**Ear skin lipids across age in wild-type and Jak1 gain-of-function (Spade) mice [1-168 of 336]**

Ear lipids were profiled by untargeted LC-MS/MS in wild-type mice and in Spade mice. Samples were taken at birth and at 4, 8 and 10 weeks of age. Spade mice carry a single amino-acid substitution that constitutively activates Jak1, and they develop a Th2-driven, atopic-like dermatitis. The barrier is already leaky at 4 weeks, redness and scaling appear around 8 weeks, and serum IgE and Th2 cytokines are raised by 10 weeks.

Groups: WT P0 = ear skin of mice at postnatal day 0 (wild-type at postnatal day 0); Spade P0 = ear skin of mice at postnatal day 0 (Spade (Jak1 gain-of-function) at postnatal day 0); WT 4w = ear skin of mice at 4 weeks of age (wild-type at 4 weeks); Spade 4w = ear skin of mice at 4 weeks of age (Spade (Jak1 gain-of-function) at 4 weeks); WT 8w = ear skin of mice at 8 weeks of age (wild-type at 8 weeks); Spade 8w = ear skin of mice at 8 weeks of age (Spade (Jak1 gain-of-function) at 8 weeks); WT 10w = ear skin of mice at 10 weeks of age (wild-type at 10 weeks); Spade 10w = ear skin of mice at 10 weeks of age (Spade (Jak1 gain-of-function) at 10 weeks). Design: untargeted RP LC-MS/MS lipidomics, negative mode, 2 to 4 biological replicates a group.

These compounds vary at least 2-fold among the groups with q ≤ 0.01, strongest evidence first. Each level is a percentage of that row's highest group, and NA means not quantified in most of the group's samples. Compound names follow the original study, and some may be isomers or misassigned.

| name | WT P0 | Spade P0 | WT 4w | Spade 4w | WT 8w | Spade 8w | WT 10w | Spade 10w |
| --- | --- | --- | --- | --- | --- | --- | --- | --- |
| Cer 20:0;O2/18:0 | 2 | 2 | 100 | 96 | 80 | 58 | 69 | 48 |
| Cer 18:1;O2/20:0;O | 2 | 2 | 14 | 22 | 16 | 68 | 16 | 100 |
| Cer 16:1;O2/22:0;O | <1 | <1 | 6 | 7 | 6 | 59 | 7 | 100 |
| Cer 18:0;O2/18:0 | 3 | 2 | 100 | 86 | 79 | 57 | 65 | 45 |
| FA 39:1 | 3 | 5 | 72 | 84 | 97 | 63 | 100 | 31 |
| FAHFA 20:4/18:1 | <1 | <1 | 1 | <1 | 2 | 4 | 2 | 100 |
| FA 37:1 | 3 | 4 | 76 | 87 | 90 | 56 | 100 | 24 |
| FA 38:1 | 4 | 5 | 63 | 58 | 86 | 56 | 100 | 26 |
| PC 25:0_18:2 | 4 | 5 | 72 | 100 | 65 | 78 | 62 | 38 |
| PE 16:1_16:1 | 17 | 15 | 100 | 89 | 32 | 23 | 26 | 5 |
| FA 41:1 | 4 | 6 | 81 | 93 | 100 | 68 | 100 | 32 |
| FAHFA 18:2/24:0 | 8 | 5 | 78 | 28 | 90 | 19 | 100 | 8 |
| CerEOS 70:5 | 100 | 93 | 16 | 18 | 7 | 17 | 5 | 39 |
| Cer 22:0;O3/20:1;O | 6 | 9 | 41 | 53 | 47 | 99 | 52 | 100 |
| CerEOS 68:4 | 100 | 98 | 12 | 22 | 9 | 18 | 6 | 34 |
| Cer 17:0;O2/26:0 | 15 | 16 | 100 | 12 | 82 | 8 | 87 | 4 |
| SM 17:1;O2/22:0 | 9 | 10 | 79 | 79 | 98 | 91 | 100 | 54 |
| FA 40:1 | 6 | 8 | 69 | 66 | 89 | 64 | 100 | 33 |
| Cer 18:1;O2/22:0;O | 6 | 7 | 13 | 15 | 14 | 57 | 14 | 100 |
| SM 21:2;O2/20:0 | 11 | 13 | 66 | 58 | 95 | 70 | 100 | 41 |
| FA 21:1 | 3 | 3 | 36 | 93 | 54 | 36 | 27 | 100 |
| FA 36:1 | 9 | 10 | 86 | 70 | 94 | 62 | 100 | 45 |
| FAHFA 18:2/26:0 | 8 | 6 | 73 | 29 | 82 | 21 | 100 | 7 |
| Cer 18:1;O2/20:0 | 8 | 10 | 20 | 26 | 19 | 52 | 17 | 100 |
| PG 18:2_18:2 | 9 | 13 | 77 | 100 | 76 | 96 | 68 | 83 |
| Cer 18:0;O2/26:0 | 22 | 20 | 100 | 12 | 44 | 6 | 44 | 4 |
| Cer 18:0;O3/22:0;O | 7 | 10 | 58 | 65 | 45 | 84 | 48 | 100 |
| PS 22:5_22:6 | 10 | 12 | 78 | 54 | 95 | 76 | 100 | 37 |
| Cer 17:1;O2/20:1 | 2 | 3 | 16 | 100 | 27 | 27 | 15 | 24 |
| Cer 17:0;O2/28:0 | 21 | 18 | 100 | 9 | 71 | 8 | 66 | 5 |
| PC 24:0_18:2 | 13 | 15 | 66 | 100 | 55 | 86 | 54 | 60 |
| PC 18:2_18:2 | 15 | 22 | 80 | 100 | 75 | 82 | 67 | 58 |
| SM 14:0;O2/19:1 | 17 | 15 | 78 | 77 | 93 | 58 | 100 | 32 |
| FA 20:2 | 6 | 8 | 21 | 20 | 27 | 25 | 21 | 100 |
| LPS 18:2 | 3 | 4 | 5 | 6 | 6 | 9 | 6 | 100 |
| Cer 17:1;O2/20:0 | 7 | 11 | 20 | 48 | 24 | 82 | 23 | 100 |
| SM 14:1;O2/23:0 | 5 | 5 | 53 | 55 | 66 | 100 | 77 | 47 |
| Cer 17:0;O2/24:0 | 21 | 20 | 100 | 22 | 85 | 15 | 82 | 10 |
| PE P-19:0/20:4 | 17 | 14 | 73 | 76 | 84 | 94 | 80 | 100 |
| Cer 18:0;O3/26:1;O | 9 | 10 | 20 | 24 | 21 | 60 | 19 | 100 |
| PE 24:0_20:4 | 14 | 19 | 87 | 100 | 83 | 72 | 93 | 32 |
| PG 16:0_18:2 | 22 | 17 | 83 | 81 | 74 | 85 | 72 | 100 |
| Cer 18:0;O3/18:0 | 13 | 14 | 53 | 57 | 59 | 68 | 59 | 100 |
| PI 16:0_16:1 | 23 | 9 | 100 | 83 | 45 | 41 | 42 | 16 |
| Cer 17:0;O3/16:0;O | 8 | 11 | 71 | 100 | 87 | 77 | 98 | 46 |
| CerEOS 62:1 | 15 | 13 | 11 | 53 | 10 | 100 | 12 | 99 |
| PC 19:1_18:2 | 13 | 16 | 83 | 100 | 72 | 48 | 69 | 29 |
| CerEOS 61:3 | 10 | 7 | 100 | 48 | 93 | 27 | 81 | 8 |
| PC 16:0_22:6 | 16 | 17 | 90 | 57 | 98 | 83 | 100 | 50 |
| SM 22:2;O2/20:0 | 8 | 10 | 25 | 25 | 26 | 28 | 29 | 100 |
| PC 23:0_18:2 | 10 | 12 | 50 | 100 | 51 | 78 | 39 | 57 |
| Cer 18:1;O2/18:0;O | 17 | 19 | 33 | 45 | 32 | 100 | 37 | 98 |
| Cer 16:0;O2/26:0 | 22 | 22 | 100 | 23 | 72 | 14 | 75 | 12 |
| Cer 18:0;O3/24:0;O | 5 | 5 | 14 | 7 | 16 | 12 | 12 | 100 |
| CerEOS 67:4 | 75 | 100 | 23 | 37 | 17 | 22 | 13 | 22 |
| Cer 16:0;O2/16:0;O | 17 | 20 | 90 | 48 | 100 | 31 | 99 | 15 |
| Cer 17:1;O2/26:0 | 44 | 41 | 100 | 70 | 68 | 36 | 70 | 12 |
| PE P-16:0/16:1 | 26 | 26 | 100 | 93 | 63 | 50 | 47 | 18 |
| CerEOS 64:1 | 7 | 8 | 20 | 72 | 23 | 100 | 37 | 66 |
| HexCer 18:1;O2/24:2 | 18 | 22 | 78 | 76 | 75 | 81 | 75 | 100 |
| PC 16:1_16:1 | 23 | 20 | 95 | 100 | 64 | 53 | 53 | 30 |
| PE 16:0_16:1 | 100 | 70 | 75 | 71 | 31 | 28 | 30 | 20 |
| Cer 18:1;O2/38:1 | 13 | 17 | 93 | 73 | 90 | 88 | 100 | 41 |
| FA 20:3 | 9 | 10 | 14 | 12 | 18 | 19 | 17 | 100 |
| Cer 17:0;O2/26:0;O | 18 | 19 | 91 | 17 | 88 | 14 | 100 | 17 |
| PC 14:0_16:1 | 44 | 34 | 100 | 82 | 39 | 28 | 27 | 18 |
| SM 20:0;O2/21:1 | 22 | 21 | 93 | 86 | 100 | 90 | 95 | 85 |
| LPC 18:2 | 7 | 11 | 27 | 31 | 25 | 43 | 23 | 100 |
| Cer 19:0;O2/23:0;O | 15 | 16 | 68 | 26 | 59 | 27 | 64 | 100 |
| PE 18:0_20:3 | 90 | 100 | 30 | 26 | 24 | 26 | 22 | 15 |
| FA 44:1 | 14 | 18 | 79 | 100 | 90 | 69 | 78 | 28 |
| Cer 17:0;O2/16:0;O | 25 | 30 | 94 | 35 | 96 | 37 | 100 | 20 |
| Cer 17:1;O2/26:0;O | 31 | 28 | 100 | 58 | 89 | 38 | 94 | 12 |
| Cer 16:1;O2/26:0;O | 37 | 32 | 99 | 71 | 100 | 46 | 95 | 14 |
| FA 22:2 | 7 | 10 | 12 | 12 | 14 | 15 | 11 | 100 |
| PC 19:0_18:2 | 19 | 22 | 93 | 100 | 88 | 83 | 89 | 92 |
| PE 22:0_20:4 | 14 | 15 | 85 | 100 | 100 | 83 | 72 | 49 |
| Cer 18:0;O2/22:0 | 17 | 18 | 76 | 47 | 100 | 33 | 64 | 31 |
| PG 22:5_22:6 | 8 | 22 | 28 | 24 | 30 | 34 | 20 | 100 |
| CerEOS 71:3 | 13 | 12 | 81 | 78 | 81 | 66 | 100 | 19 |
| PC 22:0_18:2 | 24 | 26 | 63 | 97 | 52 | 100 | 50 | 82 |
| PC 18:0_22:6 | 16 | 16 | 77 | 43 | 100 | 84 | 94 | 50 |
| CerEOS 69:5 | 90 | 100 | 31 | 29 | 21 | 20 | 14 | 21 |
| FA 19:1 | 13 | 13 | 48 | 54 | 64 | 40 | 50 | 100 |
| Cer 17:1;O2/22:0 | 19 | 23 | 44 | 63 | 45 | 100 | 38 | 94 |
| PC 17:1_18:2 | 22 | 26 | 90 | 100 | 86 | 76 | 83 | 56 |
| Cer 18:0;O3/32:2 | 5 | 5 | 12 | 10 | 11 | 13 | 9 | 100 |
| FA 27:0 | 90 | 84 | 100 | 68 | 74 | 39 | 77 | 15 |
| PE 16:0_18:1 | 100 | 79 | 57 | 57 | 38 | 34 | 37 | 26 |
| Cer 18:1;O2/27:0;O | 100 | 87 | 61 | 91 | 37 | 21 | 22 | 16 |
| CerEOS 73:4 | 17 | 20 | 80 | 81 | 96 | 76 | 100 | 21 |
| FA 42:1 | 17 | 21 | 89 | 100 | 94 | 74 | 80 | 37 |
| PG 20:5_22:6 | 8 | 36 | 34 | 31 | 30 | 39 | 26 | 100 |
| FA 24:2 | 10 | 12 | 11 | 11 | 9 | 13 | 9 | 100 |
| Cer 18:1;O2/32:1 | 42 | 44 | 23 | 23 | 15 | 20 | 11 | 100 |
| Cer 18:1;O2/16:0 | 18 | 21 | 18 | 18 | 19 | 26 | 13 | 100 |
| FA 25:0 | 70 | 67 | 100 | 75 | 90 | 49 | 90 | 17 |
| HexCer 18:1;O2/24:1 | 25 | 28 | 66 | 61 | 64 | 74 | 61 | 100 |
| PE 18:2_18:2 | 28 | 27 | 75 | 100 | 63 | 76 | 63 | 55 |
| PG 20:4_22:6 | 9 | 17 | 30 | 35 | 28 | 42 | 30 | 100 |
| Cer 18:1;O2/26:0;O | 72 | 62 | 100 | 76 | 69 | 34 | 62 | 11 |
| HexCer 18:1;O2/20:0 | 24 | 28 | 96 | 100 | 84 | 78 | 73 | 75 |
| SM 14:1;O2/29:0 | 29 | 21 | 85 | 99 | 84 | 100 | 68 | 64 |
| FA 26:1 | 100 | 89 | 41 | 33 | 39 | 24 | 32 | 64 |
| Cer 17:1;O2/28:0;O | 44 | 40 | 100 | 70 | 94 | 53 | 94 | 16 |
| PI 16:1_16:1 | 25 | 22 | 70 | 100 | 71 | 80 | 75 | 34 |
| PC P-16:0/20:4 | 19 | 33 | 100 | 100 | 95 | 72 | 72 | 57 |
| Cer 17:1;O2/16:0;O | 29 | 28 | 100 | 87 | 92 | 85 | 88 | 40 |
| FA 26:2 | 21 | 17 | 16 | 22 | 12 | 22 | 10 | 100 |
| PC P-16:0/22:6 | 23 | 35 | 100 | 76 | 98 | 78 | 84 | 69 |
| PC 22:0_18:1 | 93 | 100 | 37 | 42 | 31 | 38 | 33 | 27 |
| FA 24:1 | 35 | 36 | 20 | 25 | 21 | 23 | 17 | 100 |
| FA 22:6 | 25 | 29 | 20 | 14 | 31 | 30 | 19 | 100 |
| CerEOS 69:3 | 18 | 19 | 80 | 100 | 86 | 84 | 97 | 23 |
| SM 16:1;O2/16:0 | 32 | 31 | 100 | 94 | 86 | 56 | 72 | 41 |
| PC 14:0_16:0 | 100 | 91 | 73 | 85 | 46 | 38 | 48 | 27 |
| LPC 16:0 | 25 | 25 | 81 | 66 | 61 | 83 | 55 | 100 |
| Cer 16:1;O2/24:0;O | 22 | 25 | 79 | 80 | 89 | 100 | 90 | 85 |
| PC 23:0_18:1 | 92 | 100 | 52 | 60 | 41 | 50 | 41 | 22 |
| Cer 17:1;O2/16:0 | 23 | 24 | 70 | 100 | 82 | 71 | 63 | 72 |
| PC 24:0_18:1 | 100 | 99 | 71 | 76 | 55 | 57 | 52 | 28 |
| FA 33:1 | 15 | 18 | 81 | 100 | 55 | 33 | 45 | 55 |
| PI 16:0_18:2 | 34 | 31 | 88 | 100 | 72 | 76 | 69 | 51 |
| Cer 18:1;O2/24:2 | 16 | 22 | 22 | 18 | 24 | 30 | 19 | 100 |
| PC 16:0_18:0 | 100 | 91 | 52 | 46 | 33 | 35 | 32 | 40 |
| PG 18:2_22:6 | 20 | 23 | 41 | 34 | 37 | 43 | 36 | 100 |
| FA 28:0 | 100 | 88 | 100 | 79 | 66 | 39 | 74 | 19 |
| FA 22:5 | 15 | 20 | 24 | 19 | 36 | 35 | 26 | 100 |
| PE P-18:0/18:2 | 25 | 26 | 80 | 59 | 94 | 100 | 97 | 47 |
| OAHFA 18:1/40:1 | 53 | 57 | 85 | 94 | 98 | 58 | 100 | 22 |
| CerEOS 67:3 | 29 | 22 | 73 | 100 | 72 | 71 | 72 | 20 |
| FAHFA 18:2/33:0 | 100 | 92 | 54 | 64 | 44 | 41 | 39 | 19 |
| PE 15:0_18:1 | 100 | 76 | 51 | 55 | 43 | 38 | 44 | 22 |
| LPC 18:0 | 26 | 28 | 69 | 58 | 57 | 75 | 47 | 100 |
| Cer 18:1;O2/20:1 | 13 | 15 | 25 | 100 | 28 | 43 | 22 | 81 |
| CerEOS 73:5 | 33 | 36 | 100 | 81 | 86 | 54 | 84 | 17 |
| Cer 17:1;O2/24:0;O | 26 | 28 | 88 | 68 | 100 | 66 | 99 | 38 |
| Cer 18:2;O2/26:0;O | 72 | 57 | 100 | 66 | 52 | 31 | 58 | 16 |
| PI 16:0_16:2 | 21 | 20 | 47 | 88 | 86 | 100 | 96 | 45 |
| PI 18:1_18:1 | 36 | 28 | 75 | 67 | 66 | 84 | 59 | 100 |
| PC 25:0_18:1 | 92 | 100 | 80 | 74 | 40 | 42 | 40 | 15 |
| PE 18:1_19:1 | 24 | 29 | 78 | 93 | 91 | 65 | 100 | 31 |
| PG 22:6_22:6 | 16 | 37 | 24 | 19 | 29 | 35 | 16 | 100 |
| PE 17:1_18:1 | 42 | 43 | 79 | 96 | 99 | 61 | 100 | 22 |
| PG 16:0_20:2 | 25 | 23 | 59 | 42 | 43 | 69 | 40 | 100 |
| FAHFA 18:2/35:0 | 91 | 100 | 63 | 85 | 62 | 46 | 52 | 21 |
| PE P-20:0/22:6 | 32 | 31 | 90 | 81 | 85 | 90 | 76 | 100 |
| PI 18:0_22:6 | 28 | 27 | 80 | 53 | 95 | 83 | 100 | 55 |
| Cer 18:1;O2/26:0 | 90 | 81 | 100 | 80 | 48 | 38 | 47 | 21 |
| Cer 16:1;O2/16:0;O | 85 | 81 | 98 | 100 | 81 | 57 | 80 | 27 |
| PC 15:0_18:2 | 33 | 31 | 77 | 100 | 78 | 80 | 78 | 55 |
| Cer 17:1;O2/24:0 | 38 | 43 | 100 | 74 | 71 | 51 | 66 | 23 |
| Cer 17:1;O2/28:0 | 60 | 55 | 100 | 73 | 58 | 38 | 53 | 18 |
| PC 18:0_18:1 | 96 | 100 | 72 | 66 | 60 | 50 | 56 | 33 |
| FA 16:2 | 18 | 20 | 47 | 30 | 51 | 46 | 47 | 100 |
| LPG 18:2 | 26 | 30 | 75 | 77 | 82 | 70 | 65 | 100 |
| Cer 17:1;O2/32:0 | 94 | 100 | 81 | 73 | 52 | 43 | 30 | 19 |
| PI 18:0_18:1 | 42 | 28 | 100 | 98 | 100 | 83 | 94 | 70 |
| FAHFA 18:2/31:0 | 100 | 96 | 73 | 63 | 55 | 47 | 58 | 17 |
| LPS 18:0 | 14 | 22 | 9 | 10 | 12 | 16 | 11 | 100 |
| SM 18:1;O2/24:2 | 32 | 34 | 84 | 80 | 71 | 77 | 72 | 100 |
| CerEOS 66:3 | 100 | 75 | 61 | 98 | 42 | 50 | 32 | 20 |
| Cer 17:0;O3/24:0 | 21 | 34 | 97 | 49 | 77 | 48 | 100 | 83 |
| SM 20:2;O2/20:0 | 27 | 33 | 85 | 76 | 87 | 79 | 100 | 48 |
| PS 22:6_22:6 | 23 | 28 | 75 | 71 | 94 | 71 | 100 | 37 |
| FAHFA 18:2/38:1 | 71 | 72 | 99 | 98 | 100 | 55 | 74 | 23 |
| PE P-15:0/20:4 | 32 | 34 | 81 | 92 | 100 | 90 | 99 | 47 |
| CerEOS 65:3 | 49 | 37 | 64 | 100 | 47 | 48 | 36 | 14 |

Ceramides with a dihydro (sphinganine-type) base and a very long fatty acid are lower in Spade ears at every post-weaning age. For example, Cer 18:0;O2/26:0 and Cer 17:0;O2/28:0 drop to about a tenth of wild-type levels, and both are low at birth in either genotype. Several hydroxylated ceramides (Cer 18:1;O2/20:0;O, Cer 16:1;O2/22:0;O) instead peak in 10-week Spade ears. Some acylceramides (CerEOS 70:5, 68:4) are highest at birth.